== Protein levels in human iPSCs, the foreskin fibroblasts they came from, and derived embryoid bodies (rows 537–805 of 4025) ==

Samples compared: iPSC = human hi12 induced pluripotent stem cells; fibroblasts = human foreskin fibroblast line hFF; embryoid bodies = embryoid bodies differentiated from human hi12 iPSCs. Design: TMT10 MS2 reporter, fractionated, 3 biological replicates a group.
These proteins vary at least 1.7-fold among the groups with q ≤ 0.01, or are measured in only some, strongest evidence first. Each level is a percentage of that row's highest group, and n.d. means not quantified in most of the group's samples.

• SKA3, Spindle and kinetochore-associated protein 3	iPSC = 100, fibroblasts = 18, embryoid bodies = 69
• CA3, Carbonic anhydrase 3	iPSC = 32, fibroblasts = 14, embryoid bodies = 100
• CDH11, Cadherin-11	iPSC = 16, fibroblasts = 100, embryoid bodies = 19
• CCNA2, Cyclin-A2	iPSC = 100, fibroblasts = 19, embryoid bodies = 87
• TMEM87B, Transmembrane protein 87B	iPSC = 13, fibroblasts = 100, embryoid bodies = 11
• TBC1D2B, TBC1 domain family member 2B	iPSC = 23, fibroblasts = 100, embryoid bodies = 19
• PLIN2, Perilipin-2	iPSC = 17, fibroblasts = 44, embryoid bodies = 100
• BUB1B, Mitotic checkpoint serine/threonine-protein kinase BUB1 beta	iPSC = 100, fibroblasts = 22, embryoid bodies = 62
• H2AC18/H2AC20, Histone H2A type 2-A	iPSC = 21, fibroblasts = 10, embryoid bodies = 100
• BCAM, Basal cell adhesion molecule	iPSC = 100, fibroblasts = 18, embryoid bodies = 41
• PRXL2A, Peroxiredoxin-like 2A	iPSC = 45, fibroblasts = 16, embryoid bodies = 100
• BST1, ADP-ribosyl cyclase/cyclic ADP-ribose hydrolase 2	iPSC = 11, fibroblasts = 100, embryoid bodies = 8
• ZNF516, Zinc finger protein 516	iPSC = 14, fibroblasts = 37, embryoid bodies = 100
• JCAD, Junctional cadherin 5-associated protein	iPSC = 15, fibroblasts = 100, embryoid bodies = 38
• ATF7IP, Activating transcription factor 7-interacting protein 1	iPSC = 100, fibroblasts = 21, embryoid bodies = 87
• MTARC1, Mitochondrial amidoxime-reducing component 1	iPSC = 100, fibroblasts = 13, embryoid bodies = 48
• POLR3G, DNA-directed RNA polymerase III subunit RPC7	iPSC = 100, fibroblasts = 19, embryoid bodies = 36
• CST1, Cystatin-SN	iPSC = 20, fibroblasts = 12, embryoid bodies = 100
• ZIC2, Zinc finger protein ZIC 2	iPSC = 64, fibroblasts = 20, embryoid bodies = 100
• EHD3, EH domain-containing protein 3	iPSC = 19, fibroblasts = 100, embryoid bodies = 19
• ARID3A, AT-rich interactive domain-containing protein 3A	iPSC = 74, fibroblasts = 22, embryoid bodies = 100
• MARCKSL1, MARCKS-related protein	iPSC = 85, fibroblasts = 21, embryoid bodies = 100
• RAI1, Retinoic acid-induced protein 1	iPSC = 17, fibroblasts = 71, embryoid bodies = 100
• SAMD9, Sterile alpha motif domain-containing protein 9	iPSC = 15, fibroblasts = 100, embryoid bodies = 19
• FAM111A, Serine protease FAM111A	iPSC = 47, fibroblasts = 100, embryoid bodies = 4
• STK26, Serine/threonine-protein kinase 26	iPSC = 98, fibroblasts = 20, embryoid bodies = 100
• ITGA2, Integrin alpha-2	iPSC = 21, fibroblasts = 100, embryoid bodies = 16
• FAT4, Protocadherin Fat 4	iPSC = 20, fibroblasts = 100, embryoid bodies = 29
• NLGN4X/NLGN4Y, Neuroligin-4, X-linked	iPSC = 100, fibroblasts = 10, embryoid bodies = 37
• PRR36, Proline-rich protein 36	iPSC = 75, fibroblasts = 19, embryoid bodies = 100
• FHL1, Four and a half LIM domains protein 1	iPSC = 23, fibroblasts = 100, embryoid bodies = 67
• MPZL1, Myelin protein zero-like protein 1	iPSC = 24, fibroblasts = 100, embryoid bodies = 21
• PDLIM2, PDZ and LIM domain protein 2	iPSC = 16, fibroblasts = 100, embryoid bodies = 17
• RAB11FIP5, Rab11 family-interacting protein 5	iPSC = 23, fibroblasts = 100, embryoid bodies = 18
• SEMA5A, Semaphorin-5A	iPSC = 19, fibroblasts = 100, embryoid bodies = 26
• COLEC12, Collectin-12	iPSC = 16, fibroblasts = 90, embryoid bodies = 100
• MYH9, Myosin-9	iPSC = 21, fibroblasts = 100, embryoid bodies = 31
• CTNNA2, Catenin alpha-2	iPSC = 18, fibroblasts = 16, embryoid bodies = 100
• PARP9, Protein mono-ADP-ribosyltransferase PARP9	iPSC = 25, fibroblasts = 100, embryoid bodies = 12
• CBX8, Chromobox protein homolog 8	iPSC = 15, fibroblasts = 84, embryoid bodies = 100
• KCTD1, BTB/POZ domain-containing protein KCTD1	iPSC = 13, fibroblasts = 22, embryoid bodies = 100
• LIN28B, Protein lin-28 homolog B	iPSC = 79, fibroblasts = 16, embryoid bodies = 100
• CUEDC1, CUE domain-containing protein 1	iPSC = 16, fibroblasts = 100, embryoid bodies = 93
• RIN1, Ras and Rab interactor 1	iPSC = 15, fibroblasts = 100, embryoid bodies = 19
• SIRT2, NAD-dependent protein deacetylase sirtuin-2	iPSC = 16, fibroblasts = 100, embryoid bodies = 31
• ZNF286A/ZNF286B, Zinc finger protein 286A	iPSC = 84, fibroblasts = 12, embryoid bodies = 100
• ARFGEF3, Brefeldin A-inhibited guanine nucleotide-exchange protein 3	iPSC = 100, fibroblasts = 18, embryoid bodies = 36
• NID2, Nidogen-2	iPSC = 17, fibroblasts = 100, embryoid bodies = 21
• TMSB15B/TMSB15A, Thymosin beta-15B	iPSC = 17, fibroblasts = 12, embryoid bodies = 100
• AGPAT3, 1-acyl-sn-glycerol-3-phosphate acyltransferase gamma	iPSC = 9, fibroblasts = 100, embryoid bodies = 10
• PLIN3, Perilipin-3	iPSC = 18, fibroblasts = 100, embryoid bodies = 24
• GNPDA2, Glucosamine-6-phosphate deaminase 2	iPSC = 13, fibroblasts = 100, embryoid bodies = 14
• PLOD3, Multifunctional procollagen lysine hydroxylase and glycosyltransferase LH3	iPSC = 22, fibroblasts = 100, embryoid bodies = 34
• SORBS2, Sorbin and SH3 domain-containing protein 2	iPSC = 96, fibroblasts = 19, embryoid bodies = 100
• ZEB1, Zinc finger E-box-binding homeobox 1	iPSC = 16, fibroblasts = 100, embryoid bodies = 83
• PDLIM7, PDZ and LIM domain protein 7	iPSC = 22, fibroblasts = 100, embryoid bodies = 39
• GALNT3, Polypeptide N-acetylgalactosaminyltransferase 3	iPSC = 100, fibroblasts = 15, embryoid bodies = 29
• MTSS2, Protein MTSS 2	iPSC = 17, fibroblasts = 100, embryoid bodies = 20
• OSBPL5, Oxysterol-binding protein-related protein 5	iPSC = 20, fibroblasts = 100, embryoid bodies = 32
• OCIAD2, OCIA domain-containing protein 2	iPSC = 100, fibroblasts = 24, embryoid bodies = 34
• FBXO5, F-box only protein 5	iPSC = 100, fibroblasts = 19, embryoid bodies = 72
• CASZ1, Zinc finger protein castor homolog 1	iPSC = 14, fibroblasts = 7, embryoid bodies = 100
• SPTBN2, Spectrin beta chain, non-erythrocytic 2	iPSC = 41, fibroblasts = 22, embryoid bodies = 100
• SMARCA2, SWI/SNF-related matrix-associated actin-dependent regulator of chromatin subfamily A member 2	iPSC = 26, fibroblasts = 100, embryoid bodies = 16
• COL26A1, Collagen alpha-1(XXVI) chain	iPSC = 64, fibroblasts = 11, embryoid bodies = 100
• KBTBD8, Kelch repeat and BTB domain-containing protein 8	iPSC = 100, fibroblasts = 12, embryoid bodies = 61
• PDLIM4, PDZ and LIM domain protein 4	iPSC = 19, fibroblasts = 100, embryoid bodies = 33
• SYT6, Synaptotagmin-6	iPSC = 100, fibroblasts = 13, embryoid bodies = 49
• C1orf198, Uncharacterized protein C1orf198	iPSC = 23, fibroblasts = 100, embryoid bodies = 36
• GMNN, Geminin	iPSC = 100, fibroblasts = 18, embryoid bodies = 98
• SERPINB1, Leukocyte elastase inhibitor	iPSC = 21, fibroblasts = 100, embryoid bodies = 17
• OIP5, Protein Mis18-beta	iPSC = 100, fibroblasts = 13, embryoid bodies = 75
• CEBPB, CCAAT/enhancer-binding protein beta	iPSC = 24, fibroblasts = 100, embryoid bodies = 14
• KRT19, Keratin, type I cytoskeletal 19	iPSC = 39, fibroblasts = 22, embryoid bodies = 100
• IGFBP4, Insulin-like growth factor-binding protein 4	iPSC = 19, fibroblasts = 100, embryoid bodies = 16
• NGFR, Tumor necrosis factor receptor superfamily member 16	iPSC = 42, fibroblasts = 13, embryoid bodies = 100
• CAPN6, Calpain-6	iPSC = 100, fibroblasts = 15, embryoid bodies = 43
• SLC16A7, Monocarboxylate transporter 2	iPSC = 14, fibroblasts = 100, embryoid bodies = 11
• PRAF2, PRA1 family protein 2	iPSC = 18, fibroblasts = 100, embryoid bodies = 33
• CDH6, Cadherin-6	iPSC = 13, fibroblasts = 72, embryoid bodies = 100
• COL11A1, Collagen alpha-1(XI) chain	iPSC = 21, fibroblasts = 76, embryoid bodies = 100
• KANK2, KN motif and ankyrin repeat domain-containing protein 2	iPSC = 28, fibroblasts = 100, embryoid bodies = 23
• SLC9A7, Sodium/hydrogen exchanger 7	iPSC = 25, fibroblasts = 100, embryoid bodies = 16
• PXK, PX domain-containing protein kinase-like protein	iPSC = 14, fibroblasts = 100, embryoid bodies = 14
• MRGPRF, Mas-related G-protein coupled receptor member F	iPSC = 15, fibroblasts = 100, embryoid bodies = 10
• CRYBG1, Beta/gamma crystallin domain-containing protein 1	iPSC = 79, fibroblasts = 100, embryoid bodies = 22
• CRIP2, Cysteine-rich protein 2	iPSC = 19, fibroblasts = 100, embryoid bodies = 69
• PARD6B, Partitioning defective 6 homolog beta	iPSC = 100, fibroblasts = 11, embryoid bodies = 99
• CTSK, Cathepsin K	iPSC = 10, fibroblasts = 100, embryoid bodies = 13
• ZNF48, Zinc finger protein 48	iPSC = 74, fibroblasts = 16, embryoid bodies = 100
• MAP7, Ensconsin	iPSC = 100, fibroblasts = 22, embryoid bodies = 29
• AKT1, RAC-alpha serine/threonine-protein kinase	iPSC = 19, fibroblasts = 100, embryoid bodies = 35
• NCOA4, Nuclear receptor coactivator 4	iPSC = 26, fibroblasts = 100, embryoid bodies = 20
• ZNF462, Zinc finger protein 462	iPSC = 100, fibroblasts = 21, embryoid bodies = 89
• CCDC93, Coiled-coil domain-containing protein 93	iPSC = 21, fibroblasts = 100, embryoid bodies = 34
• MATN2, Matrilin-2	iPSC = 23, fibroblasts = 100, embryoid bodies = 18
• KHDRBS2, KH domain-containing, RNA-binding, signal transduction-associated protein 2	iPSC = 62, fibroblasts = 10, embryoid bodies = 100
• ARPC5, Actin-related protein 2/3 complex subunit 5	iPSC = 25, fibroblasts = 100, embryoid bodies = 26
• STOM, Stomatin	iPSC = 13, fibroblasts = 100, embryoid bodies = 13
• DPYSL4, Dihydropyrimidinase-related protein 4	iPSC = 32, fibroblasts = 20, embryoid bodies = 100
• LIMA1, LIM domain and actin-binding protein 1	iPSC = 27, fibroblasts = 100, embryoid bodies = 26
• EPHB2, Ephrin type-B receptor 2	iPSC = 19, fibroblasts = 100, embryoid bodies = 37
• MT1E, Metallothionein-1E	iPSC = 54, fibroblasts = 100, embryoid bodies = 16
• ENPP2, Autotaxin	iPSC = 14, fibroblasts = 100, embryoid bodies = 13
• PLOD2, Procollagen-lysine,2-oxoglutarate 5-dioxygenase 2	iPSC = 25, fibroblasts = 100, embryoid bodies = 22
• DOCK10, Dedicator of cytokinesis protein 10	iPSC = 8, fibroblasts = 100, embryoid bodies = 12
• CAPG, Macrophage-capping protein	iPSC = 52, fibroblasts = 100, embryoid bodies = 22
• PHF6, PHD finger protein 6	iPSC = 47, fibroblasts = 22, embryoid bodies = 100
• PTPRM, Receptor-type tyrosine-protein phosphatase mu	iPSC = 13, fibroblasts = 100, embryoid bodies = 22
• LRP1, Prolow-density lipoprotein receptor-related protein 1	iPSC = 25, fibroblasts = 100, embryoid bodies = 27
• SLC67A1, Solute carrier family 67 member A1	iPSC = 18, fibroblasts = 100, embryoid bodies = 24
• PAX6, Paired box protein Pax-6	iPSC = 8, fibroblasts = 7, embryoid bodies = 100
• YAF2, YY1-associated factor 2	iPSC = 14, fibroblasts = 48, embryoid bodies = 100
• PIPOX, Peroxisomal sarcosine oxidase	iPSC = 100, fibroblasts = 10, embryoid bodies = 25
• JAK1, Tyrosine-protein kinase JAK1	iPSC = 25, fibroblasts = 100, embryoid bodies = 22
• IL6ST, Interleukin-6 receptor subunit beta	iPSC = 12, fibroblasts = 100, embryoid bodies = 19
• ARL4C, ADP-ribosylation factor-like protein 4C	iPSC = 15, fibroblasts = 58, embryoid bodies = 100
• CD9, CD9 antigen	iPSC = 41, fibroblasts = 100, embryoid bodies = 13
• KIF1A, Kinesin-like protein KIF1A	iPSC = 100, fibroblasts = 25, embryoid bodies = 70
• DAPK1, Death-associated protein kinase 1	iPSC = 100, fibroblasts = 18, embryoid bodies = 70
• SCRN3, Secernin-3	iPSC = 13, fibroblasts = 100, embryoid bodies = 49
• C11orf68, UPF0696 protein C11orf68	iPSC = 22, fibroblasts = 100, embryoid bodies = 29
• HPDL, 4-hydroxyphenylpyruvate dioxygenase-like protein	iPSC = 100, fibroblasts = 22, embryoid bodies = 72
• ANXA11, Annexin A11	iPSC = 26, fibroblasts = 100, embryoid bodies = 22
• ANTXR2, Anthrax toxin receptor 2	iPSC = 20, fibroblasts = 100, embryoid bodies = 36
• FHIP1A, FHF complex subunit HOOK-interacting protein 1A	iPSC = 100, fibroblasts = 14, embryoid bodies = 27
• BSCL2, Seipin	iPSC = 100, fibroblasts = 17, embryoid bodies = 84
• FTL, Ferritin light chain	iPSC = 100, fibroblasts = 81, embryoid bodies = 22
• EHBP1, EH domain-binding protein 1	iPSC = 39, fibroblasts = 100, embryoid bodies = 24
• COMMD2, COMM domain-containing protein 2	iPSC = 12, fibroblasts = 100, embryoid bodies = 25
• CDC42EP1, Cdc42 effector protein 1	iPSC = 20, fibroblasts = 100, embryoid bodies = 36
• PCDHGC3, Protocadherin gamma-C3	iPSC = 18, fibroblasts = 100, embryoid bodies = 41
• ATAD2B, ATPase family AAA domain-containing protein 2B	iPSC = 64, fibroblasts = 15, embryoid bodies = 100
• S100A3, Protein S100-A3	iPSC = 13, fibroblasts = 100, embryoid bodies = 19
• SINHCAF, SIN3-HDAC complex-associated factor	iPSC = 100, fibroblasts = 18, embryoid bodies = 95
• CDC20, Cell division cycle protein 20 homolog	iPSC = 100, fibroblasts = 20, embryoid bodies = 56
• MBTD1, MBT domain-containing protein 1	iPSC = 93, fibroblasts = 23, embryoid bodies = 100
• SYNE1, Nesprin-1	iPSC = 11, fibroblasts = 100, embryoid bodies = 14
• SDC4, Syndecan-4	iPSC = 28, fibroblasts = 100, embryoid bodies = 17
• ARHGAP18, Rho GTPase-activating protein 18	iPSC = 24, fibroblasts = 100, embryoid bodies = 20
• ITGB1, Integrin beta-1	iPSC = 25, fibroblasts = 100, embryoid bodies = 25
• ELOVL1, Very long chain fatty acid elongase 1	iPSC = 18, fibroblasts = 100, embryoid bodies = 21
• NEGR1, Neuronal growth regulator 1	iPSC = 14, fibroblasts = 100, embryoid bodies = 15
• LAMA1, Laminin subunit alpha-1	iPSC = 49, fibroblasts = 23, embryoid bodies = 100
• PPP3R1, Calcineurin subunit B type 1	iPSC = 19, fibroblasts = 100, embryoid bodies = 8
• MSH2, DNA mismatch repair protein Msh2	iPSC = 100, fibroblasts = 27, embryoid bodies = 80
• SNURF, SNRPN upstream reading frame protein	iPSC = 100, fibroblasts = 15, embryoid bodies = 53
• PLAUR, Urokinase plasminogen activator surface receptor	iPSC = 13, fibroblasts = 100, embryoid bodies = 12
• CLDN11, Claudin-11	iPSC = 14, fibroblasts = 100, embryoid bodies = 13
• WNT2B, Protein Wnt-2b	iPSC = 14, fibroblasts = 33, embryoid bodies = 100
• EPB41, Protein 4.1	iPSC = 56, fibroblasts = 18, embryoid bodies = 100
• NEO1, Neogenin	iPSC = 42, fibroblasts = 20, embryoid bodies = 100
• SGCB, Beta-sarcoglycan	iPSC = 19, fibroblasts = 100, embryoid bodies = 17
• PHLDA1, Pleckstrin homology-like domain family A member 1	iPSC = 30, fibroblasts = 100, embryoid bodies = 23
• TMEM109, Voltage-gated monoatomic cation channel TMEM109	iPSC = 21, fibroblasts = 100, embryoid bodies = 49
• ERAP1, Endoplasmic reticulum aminopeptidase 1	iPSC = 22, fibroblasts = 100, embryoid bodies = 37
• FKBP10, Peptidyl-prolyl cis-trans isomerase FKBP10	iPSC = 27, fibroblasts = 100, embryoid bodies = 32
• TOP2A, DNA topoisomerase 2-alpha	iPSC = 100, fibroblasts = 27, embryoid bodies = 71
• CAT, Catalase	iPSC = 25, fibroblasts = 100, embryoid bodies = 25
• RAB3B, Ras-related protein Rab-3B	iPSC = 31, fibroblasts = 100, embryoid bodies = 26
• FAM120A, Constitutive coactivator of PPAR-gamma-like protein 1	iPSC = 25, fibroblasts = 100, embryoid bodies = 23
• IVNS1ABP, Influenza virus NS1A-binding protein	iPSC = 98, fibroblasts = 24, embryoid bodies = 100
• CAPNS1, Calpain small subunit 1	iPSC = 23, fibroblasts = 100, embryoid bodies = 23
• NPR2/NPR1, Atrial natriuretic peptide receptor 2	iPSC = 38, fibroblasts = 100, embryoid bodies = 15
• CDC6, Cell division control protein 6 homolog	iPSC = 100, fibroblasts = 11, embryoid bodies = 37
• PARD3B, Partitioning defective 3 homolog B	iPSC = 14, fibroblasts = 100, embryoid bodies = 27
• GRIP1, Glutamate receptor-interacting protein 1	iPSC = 58, fibroblasts = 18, embryoid bodies = 100
• ZNF185, Zinc finger protein 185	iPSC = 25, fibroblasts = 100, embryoid bodies = 92
• MTF2, Metal-response element-binding transcription factor 2	iPSC = 75, fibroblasts = 20, embryoid bodies = 100
• GALNT5, Polypeptide N-acetylgalactosaminyltransferase 5	iPSC = 10, fibroblasts = 100, embryoid bodies = 9
• SEC22B, Vesicle-trafficking protein SEC22b	iPSC = 22, fibroblasts = 100, embryoid bodies = 31
• TNS2, Tensin-2	iPSC = 18, fibroblasts = 100, embryoid bodies = 14
• CKAP2, Cytoskeleton-associated protein 2	iPSC = 65, fibroblasts = 21, embryoid bodies = 100
• BAIAP2L1, BAR/IMD domain-containing adapter protein 2-like 1	iPSC = 100, fibroblasts = 22, embryoid bodies = 60
• NHERF1, Na(+)/H(+) exchange regulatory cofactor NHE-RF1	iPSC = 100, fibroblasts = 26, embryoid bodies = 92
• SMARCD1, SWI/SNF-related matrix-associated actin-dependent regulator of chromatin subfamily D member 1	iPSC = 68, fibroblasts = 26, embryoid bodies = 100
• JMJD1C, Probable JmjC domain-containing histone demethylation protein 2C	iPSC = 100, fibroblasts = 24, embryoid bodies = 53
• CBX2, Chromobox protein homolog 2	iPSC = 89, fibroblasts = 23, embryoid bodies = 100
• GSTM2, Glutathione S-transferase Mu 2	iPSC = 25, fibroblasts = 100, embryoid bodies = 38
• BUB1, Mitotic checkpoint serine/threonine-protein kinase BUB1	iPSC = 100, fibroblasts = 27, embryoid bodies = 94
• GBE1, 1,4-alpha-glucan-branching enzyme	iPSC = 15, fibroblasts = 100, embryoid bodies = 17
• CORO1C, Coronin-1C	iPSC = 21, fibroblasts = 100, embryoid bodies = 33
• TIMP2, Metalloproteinase inhibitor 2	iPSC = 19, fibroblasts = 100, embryoid bodies = 24
• RGS10, Regulator of G-protein signaling 10	iPSC = 23, fibroblasts = 100, embryoid bodies = 19
• CAMKV, CaM kinase-like vesicle-associated protein	iPSC = 100, fibroblasts = 16, embryoid bodies = 34
• DKK1, Dickkopf-related protein 1	iPSC = 9, fibroblasts = 100, embryoid bodies = 15
• RUNX2/RUNX3, Runt-related transcription factor 2	iPSC = 10, fibroblasts = 100, embryoid bodies = 25
• TBPL1, TATA box-binding protein-like 1	iPSC = 51, fibroblasts = 7, embryoid bodies = 100
• ARFGAP3, ADP-ribosylation factor GTPase-activating protein 3	iPSC = 24, fibroblasts = 100, embryoid bodies = 44
• KIF21A, Kinesin-like protein KIF21A	iPSC = 87, fibroblasts = 26, embryoid bodies = 100
• STX12, Syntaxin-12	iPSC = 22, fibroblasts = 100, embryoid bodies = 29
• QSOX1, Sulfhydryl oxidase 1	iPSC = 35, fibroblasts = 100, embryoid bodies = 19
• PPP1R9A, Neurabin-1	iPSC = 100, fibroblasts = 19, embryoid bodies = 76
• HOMEZ, Homeobox and leucine zipper protein Homez	iPSC = 11, fibroblasts = 31, embryoid bodies = 100
• RAB29, Ras-related protein Rab-7L1	iPSC = 23, fibroblasts = 100, embryoid bodies = 27
• UBASH3B, Ubiquitin-associated and SH3 domain-containing protein B	iPSC = 19, fibroblasts = 100, embryoid bodies = 23
• CCDC85C, Coiled-coil domain-containing protein 85C	iPSC = 43, fibroblasts = 21, embryoid bodies = 100
• SEPHS1, Selenide, water dikinase 1	iPSC = 100, fibroblasts = 19, embryoid bodies = 70
• NPC1, NPC intracellular cholesterol transporter 1	iPSC = 32, fibroblasts = 100, embryoid bodies = 25
• PRKAR1A, cAMP-dependent protein kinase type I-alpha regulatory subunit	iPSC = 24, fibroblasts = 100, embryoid bodies = 35
• ACAD8, Isobutyryl-CoA dehydrogenase, mitochondrial	iPSC = 100, fibroblasts = 25, embryoid bodies = 70
• ZKSCAN1, Zinc finger protein with KRAB and SCAN domains 1	iPSC = 88, fibroblasts = 16, embryoid bodies = 100
• PANK1, Pantothenate kinase 1	iPSC = 94, fibroblasts = 20, embryoid bodies = 100
• SLC35F6, Solute carrier family 35 member F6	iPSC = 17, fibroblasts = 100, embryoid bodies = 24
• EMILIN1, EMILIN-1	iPSC = 11, fibroblasts = 100, embryoid bodies = 14
• TWF1, Twinfilin-1	iPSC = 20, fibroblasts = 100, embryoid bodies = 24
• SOX4, Transcription factor SOX-4	iPSC = 100, fibroblasts = 10, embryoid bodies = 72
• TRIM38, E3 ubiquitin-protein ligase TRIM38	iPSC = 16, fibroblasts = 100, embryoid bodies = 17
• RFLNB, Refilin-B	iPSC = 46, fibroblasts = 100, embryoid bodies = 10
• SLC25A12, Electrogenic aspartate/glutamate antiporter SLC25A12, mitochondrial	iPSC = 33, fibroblasts = 100, embryoid bodies = 20
• VASH2, Tubulinyl-Tyr carboxypeptidase 2	iPSC = 100, fibroblasts = 17, embryoid bodies = 39
• SRGAP3, SLIT-ROBO Rho GTPase-activating protein 3	iPSC = 17, fibroblasts = 7, embryoid bodies = 100
• SLC2A3/SLC2A14, Solute carrier family 2, facilitated glucose transporter member 3	iPSC = 75, fibroblasts = 14, embryoid bodies = 100
• SCML2, Sex comb on midleg-like protein 2	iPSC = 85, fibroblasts = 18, embryoid bodies = 100
• ERO1A, ERO1-like protein alpha	iPSC = 25, fibroblasts = 100, embryoid bodies = 28
• LTBP3, Latent-transforming growth factor beta-binding protein 3	iPSC = 9, fibroblasts = 100, embryoid bodies = 11
• MYPN, Myopalladin	iPSC = 15, fibroblasts = 100, embryoid bodies = 14
• PXDC1, PX domain-containing protein 1	iPSC = 13, fibroblasts = 100, embryoid bodies = 16
• ENDOD1, Endonuclease domain-containing 1 protein	iPSC = 13, fibroblasts = 100, embryoid bodies = 17
• DMD, Dystrophin	iPSC = 41, fibroblasts = 19, embryoid bodies = 100
• SERPINE1, Plasminogen activator inhibitor 1	iPSC = 10, fibroblasts = 100, embryoid bodies = 17
• MROH1, Maestro heat-like repeat-containing protein family member 1	iPSC = 20, fibroblasts = 100, embryoid bodies = 20
• AXL, Tyrosine-protein kinase receptor UFO	iPSC = 19, fibroblasts = 100, embryoid bodies = 19
• SRR, Serine racemase	iPSC = 22, fibroblasts = 100, embryoid bodies = 95
• CASP7, Caspase-7	iPSC = 23, fibroblasts = 100, embryoid bodies = 33
• TACC3, Transforming acidic coiled-coil-containing protein 3	iPSC = 100, fibroblasts = 27, embryoid bodies = 66
• NOTCH2, Neurogenic locus notch homolog protein 2	iPSC = 24, fibroblasts = 100, embryoid bodies = 28
• KIAA0513, Uncharacterized protein KIAA0513	iPSC = 20, fibroblasts = 100, embryoid bodies = 64
• ECM1, Extracellular matrix protein 1	iPSC = 21, fibroblasts = 100, embryoid bodies = 16
• ILK, Scaffold protein ILK	iPSC = 28, fibroblasts = 100, embryoid bodies = 36
• HEXB, Beta-hexosaminidase subunit beta	iPSC = 23, fibroblasts = 100, embryoid bodies = 26
• ITGA5, Integrin alpha-5	iPSC = 16, fibroblasts = 100, embryoid bodies = 34
• HMGCR, 3-hydroxy-3-methylglutaryl-coenzyme A reductase	iPSC = 100, fibroblasts = 25, embryoid bodies = 39
• ARHGEF5, Rho guanine nucleotide exchange factor 5	iPSC = 100, fibroblasts = 20, embryoid bodies = 22
• CMPK1, UMP-CMP kinase	iPSC = 26, fibroblasts = 100, embryoid bodies = 36
• MMP14, Matrix metalloproteinase-14	iPSC = 25, fibroblasts = 100, embryoid bodies = 21
• ATP2B1, Plasma membrane calcium-transporting ATPase 1	iPSC = 23, fibroblasts = 100, embryoid bodies = 47
• FANCI, Fanconi anemia group I protein	iPSC = 92, fibroblasts = 28, embryoid bodies = 100
• AUTS2, Autism susceptibility gene 2 protein	iPSC = 100, fibroblasts = 21, embryoid bodies = 95
• CAV2, Caveolin-2	iPSC = 18, fibroblasts = 100, embryoid bodies = 13
• CNTNAP1, Contactin-associated protein 1	iPSC = 18, fibroblasts = 100, embryoid bodies = 20
• MND1, Meiotic nuclear division protein 1 homolog	iPSC = 73, fibroblasts = 22, embryoid bodies = 100
• FDFT1, Squalene synthase	iPSC = 100, fibroblasts = 21, embryoid bodies = 46
• PPP1R9B, Neurabin-2	iPSC = 25, fibroblasts = 100, embryoid bodies = 40
• PSRC1, Proline and serine rich coiled-coil 1	iPSC = 100, fibroblasts = 20, embryoid bodies = 76
• RAB3IL1, Guanine nucleotide exchange factor for Rab-3A	iPSC = 11, fibroblasts = 100, embryoid bodies = 22
• TRIM28, Transcription intermediary factor 1-beta	iPSC = 100, fibroblasts = 28, embryoid bodies = 83
• GSDME, Gasdermin-E	iPSC = 23, fibroblasts = 100, embryoid bodies = 26
• HEXA, Beta-hexosaminidase subunit alpha	iPSC = 25, fibroblasts = 100, embryoid bodies = 33
• TPP1, Tripeptidyl-peptidase 1	iPSC = 22, fibroblasts = 100, embryoid bodies = 55
• ADD2, Beta-adducin	iPSC = 100, fibroblasts = 25, embryoid bodies = 90
• MIEN1, Migration and invasion enhancer 1	iPSC = 17, fibroblasts = 100, embryoid bodies = 21
• GEMIN6, Gem-associated protein 6	iPSC = 84, fibroblasts = 17, embryoid bodies = 100
• CTDSPL2, CTD small phosphatase-like protein 2	iPSC = 45, fibroblasts = 17, embryoid bodies = 100
• ARHGEF17, Rho guanine nucleotide exchange factor 17	iPSC = 18, fibroblasts = 100, embryoid bodies = 28
• LOXL3, Lysyl oxidase homolog 3	iPSC = 21, fibroblasts = 100, embryoid bodies = 64
• DBNDD1, Dysbindin domain-containing protein 1	iPSC = 100, fibroblasts = 18, embryoid bodies = 47
• SPPL2A, Signal peptide peptidase-like 2A	iPSC = 30, fibroblasts = 100, embryoid bodies = 23
• CLEC11A, C-type lectin domain family 11 member A	iPSC = 23, fibroblasts = 100, embryoid bodies = 28
• CHD3, Chromodomain-helicase-DNA-binding protein 3	iPSC = 20, fibroblasts = 100, embryoid bodies = 69
• ALKBH2, DNA oxidative demethylase ALKBH2	iPSC = 100, fibroblasts = 21, embryoid bodies = 81
• HERC4, Probable E3 ubiquitin-protein ligase HERC4	iPSC = 28, fibroblasts = 100, embryoid bodies = 25
• DECR1, 2,4-dienoyl-CoA reductase [(3E)-enoyl-CoA-producing], mitochondrial	iPSC = 29, fibroblasts = 100, embryoid bodies = 28
• PCDH18, Protocadherin-18	iPSC = 21, fibroblasts = 100, embryoid bodies = 21
• NOVA1, RNA-binding protein Nova-1	iPSC = 55, fibroblasts = 24, embryoid bodies = 100
• PSIP1, PC4 and SFRS1-interacting protein	iPSC = 100, fibroblasts = 25, embryoid bodies = 97
• TXN, Thioredoxin	iPSC = 44, fibroblasts = 100, embryoid bodies = 24
• NLGN3, Neuroligin-3	iPSC = 74, fibroblasts = 17, embryoid bodies = 100
• DTL, Denticleless protein homolog	iPSC = 100, fibroblasts = 20, embryoid bodies = 60